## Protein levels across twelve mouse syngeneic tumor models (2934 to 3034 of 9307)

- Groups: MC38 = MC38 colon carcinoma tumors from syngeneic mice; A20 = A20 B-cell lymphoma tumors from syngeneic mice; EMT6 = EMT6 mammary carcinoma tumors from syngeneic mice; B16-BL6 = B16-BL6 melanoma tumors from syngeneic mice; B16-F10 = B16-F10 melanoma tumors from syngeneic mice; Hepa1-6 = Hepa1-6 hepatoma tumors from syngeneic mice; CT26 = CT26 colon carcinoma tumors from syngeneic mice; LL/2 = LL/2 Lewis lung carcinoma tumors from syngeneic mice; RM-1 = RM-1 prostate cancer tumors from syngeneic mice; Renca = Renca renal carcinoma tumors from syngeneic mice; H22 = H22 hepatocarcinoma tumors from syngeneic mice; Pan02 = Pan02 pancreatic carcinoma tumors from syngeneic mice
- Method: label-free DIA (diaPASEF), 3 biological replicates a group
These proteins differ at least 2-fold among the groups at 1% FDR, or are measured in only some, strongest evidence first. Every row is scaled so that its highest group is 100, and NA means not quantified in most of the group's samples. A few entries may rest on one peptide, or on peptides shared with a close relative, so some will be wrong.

gene	accession	MC38	A20	EMT6	B16-BL6	B16-F10	Hepa1-6	CT26	LL/2	RM-1	Renca	H22	Pan02
Atp6v0d1	P51863	41	27	34	74	100	16	32	36	21	57	35	33
Txndc17	Q9CQM5	73	29	76	29	17	94	65	77	100	42	65	96
Slc4a1	P04919	7	6	18	24	100	9	20	14	6	16	7	5
Paox	Q8C0L6	39	26	39	33	28	31	19	44	50	50	69	100
Stk26	Q99JT2	10	100	27	13	15	37	13	10	16	18	32	30
Esyt1	Q3U7R1	62	46	80	21	23	38	62	57	52	100	56	73
Nol11	Q8BJW5	62	100	30	38	55	38	46	77	65	22	37	20
Tbc1d2	B1AVH7	28	14	44	56	40	96	67	12	38	20	100	37
Tor3a	Q9ER38	31	34	62	19	17	28	45	29	62	100	28	35
Ccdc126	Q8BIS8	37	21	24	68	67	13	25	31	16	85	100	20
Utp20	Q5XG71	94	100	31	45	54	50	71	84	62	21	44	22
B4galt7	Q8R087	32	16	56	44	100	32	37	41	44	67	35	37
Rhbdd1	Q8BHC7	100	20	24	56	55	29	95	48	33	64	16	37
Trim59	Q922Y2	65	61	80	55	77	36	100	85	84	60	19	54
Wdr3	Q8BHB4	57	100	29	35	49	33	45	76	56	23	26	20
Ecsit	Q9QZH6	36	44	22	68	100	25	28	39	30	63	25	29
Rmnd1	Q8CI78	50	49	35	62	85	19	48	55	21	100	28	25
Epb41	P48193	13	41	21	42	100	17	23	22	22	29	18	12
Ears2	Q9CXJ1	100	40	41	23	45	88	86	53	59	37	24	57
Pip4k2c	Q91XU3	36	41	45	46	30	75	44	38	28	100	40	38
Vti1b	O88384	45	40	61	67	100	20	48	55	43	76	40	58
Imp3	Q921Y2	61	100	28	40	54	31	46	68	53	21	26	21
Isoc2b	Q9DCC7	32	NA	NA	100	94	11	NA	22	20	NA	NA	43
Cnnm2	Q3TWN3	42	30	47	95	100	27	43	39	31	41	21	45
Cert1	Q9EQG9	51	37	100	40	22	84	67	65	62	51	68	58
Anxa4	P97429	39	19	49	40	21	100	61	34	25	55	50	36
Nid2	O88322	41	37	62	100	99	57	26	39	32	32	19	32
Dnase1l1	Q9D7J6	53	16	71	33	14	40	100	72	40	87	45	62
Ptpn11	P35235	44	47	64	46	27	100	71	30	52	61	60	56
Dag1	Q62165	43	22	60	92	86	44	100	92	56	55	78	58
Pbk	Q9JJ78	27	63	38	30	22	24	91	27	29	31	100	27
Uqcc3	Q8K2T4	91	45	40	58	100	29	60	58	51	54	15	70
Anxa6	P14824	19	21	86	100	48	50	24	25	60	78	36	82
Bola1	Q9D8S9	59	56	32	48	34	50	100	25	81	26	37	47
Slc41a2	Q8BYR8	57	100	29	8	13	6	13	22	9	85	20	32
Mef2d	Q63943	15	20	25	32	33	53	20	15	100	27	24	14
Aebp2	Q9Z248	43	59	28	100	72	33	15	28	43	25	34	23
Nfic	P70255	60	10	69	75	52	61	100	92	66	66	51	70
Rrp7a	Q9D1C9	60	100	27	34	47	39	46	56	66	28	39	17
Pls1	Q3V0K9	23	33	16	11	9	100	12	15	34	21	23	24
Mapk11	Q9WUI1	25	14	39	22	16	24	44	24	100	21	23	88
Xrcc3	Q9CXE6	29	100	22	56	34	13	30	27	23	43	74	21
Ifitm3	Q9CQW9	97	14	100	19	22	45	89	44	87	46	73	97
Zdhhc6	Q9CPV7	29	34	35	69	100	41	62	40	32	21	24	43
Rrp1b	Q91YK2	40	53	29	56	82	68	40	47	100	20	56	21
Atraid	Q6PGD0	37	18	39	95	100	47	30	34	27	34	19	33
Fkbp1a	P26883	33	43	52	36	22	100	59	46	79	40	61	54
Birc5	O70201	54	100	27	48	46	25	45	54	33	23	59	15
Q3UE31	Q3UE31	34	40	47	56	100	26	26	27	29	35	32	35
Tnfrsf9	P20334	19	17	43	17	21	18	82	25	31	100	26	24
Lyst	P97412	24	27	38	55	100	41	34	33	28	88	67	35
Pgm3	Q9CYR6	46	39	49	22	19	100	46	51	56	69	39	35
Ubtd2	Q6PGH0	87	20	91	53	55	64	82	100	67	33	73	96
Smad2	Q62432	32	32	34	32	21	100	43	41	49	34	39	42
Alyref	O08583	54	100	40	24	33	58	48	70	93	49	94	51
Pex6	Q99LC9	46	37	25	65	100	24	22	49	21	32	40	27
Gatc	Q8CBY0	13	43	20	100	82	52	17	22	25	86	21	29
Ppan	Q91YU8	38	100	30	31	36	38	39	65	54	19	36	20
Plxna2	P70207	61	18	22	15	15	18	72	32	31	100	25	78
Fh	P97807	18	85	45	75	73	49	53	55	49	100	80	44
Epcam	Q99JW5	2	11	3	2	2	100	NA	2	3	3	8	4
Ptprj	Q64455	39	18	39	18	66	42	44	58	20	100	48	50
Usp45	Q8K387	58	64	45	24	21	71	30	49	28	32	100	21
Ddi2	A2ADY9	40	54	59	31	25	100	54	61	74	79	57	60
Zmiz1	Q6P1E1	100	21	63	53	36	77	67	85	69	98	26	100
Gpx7	Q99LJ6	10	13	43	16	20	47	11	10	19	23	91	100
Srebf2	Q3U1N2	18	53	24	62	100	20	34	45	25	43	19	27
Dnajc10	Q9DC23	29	37	55	61	68	69	81	37	100	95	24	42
Stfa1	P35175	NA	NA	100	NA	NA	9	11	2	3	27	19	11
Cmc4	Q61908	42	100	25	71	79	27	29	69	6	12	7	18
Lrrc8c	Q8R502	92	45	56	68	56	80	100	75	81	20	68	69
Aldh6a1	Q9EQ20	47	49	24	58	91	21	27	58	43	72	18	100
Fgl2	P12804	66	100	44	9	16	54	28	32	11	25	60	49
Atpaf1	Q811I0	23	65	38	100	71	58	52	46	51	68	24	41
Gdi1	P50396	60	26	100	53	31	86	87	45	89	53	50	86
Chd1	P40201	54	88	40	29	44	62	45	72	94	40	100	32
Urb1	Q571H0	41	100	24	33	44	44	24	43	52	25	43	20
Cutc	Q9D8X1	19	31	29	53	28	100	22	20	43	56	35	67
Ifih1	Q8R5F7	25	16	71	31	20	47	56	28	100	46	33	30
Caap1	Q8VDY9	42	100	40	59	71	35	42	19	72	52	19	47
Edem3	Q2HXL6	30	45	38	90	100	38	33	42	42	47	24	44
Dnajc19	Q9CQV7	22	43	29	100	96	40	64	50	33	54	63	26
Gnl1	P36916	39	29	100	31	25	29	32	46	53	51	43	44
Siglec12	Q91Y57	47	5	44	7	NA	7	29	25	8	16	18	100
Abcb6	Q9DC29	97	65	33	49	100	40	31	25	24	54	83	24
Ltv1	Q6NSQ7	100	69	50	40	41	37	36	26	48	33	89	20
Slc25a45	Q8CFJ7	43	40	30	25	26	25	34	55	17	100	20	81
Ostm1	Q8BGT0	42	29	31	64	100	22	29	32	18	97	33	29
Hyal2	O35632	27	21	49	15	20	100	35	62	41	25	72	31
Irf9	Q61179	63	77	68	28	21	100	66	40	93	70	89	68
Lpl	P11152	18	69	23	34	47	100	10	22	10	29	23	18
Crlf3	Q9Z2L7	61	100	49	30	23	57	38	45	51	40	65	49
Spdl1	Q923A2	27	74	31	29	28	28	48	47	31	27	100	18
Rcl1	Q9JJT0	56	100	25	40	51	41	45	43	51	23	41	18
Gpa33	Q9JKA5	NA	NA	1	NA	NA	100	3	<1	2	NA	3	<1
Atp6v1f	Q9D1K2	40	48	37	94	100	28	34	34	26	63	42	34
Bcap29	Q61334	88	47	32	43	100	22	65	84	47	37	22	49
Eral1	Q9CZU4	100	81	19	66	86	46	66	71	64	60	34	30
Stoml3	Q6PE84	21	9	30	14	38	25	31	22	14	100	35	27
Lyrm4	Q8K215	21	100	19	43	49	29	53	39	39	57	49	31
Oas1a	P11928	57	NA	50	49	53	29	59	50	100	47	10	48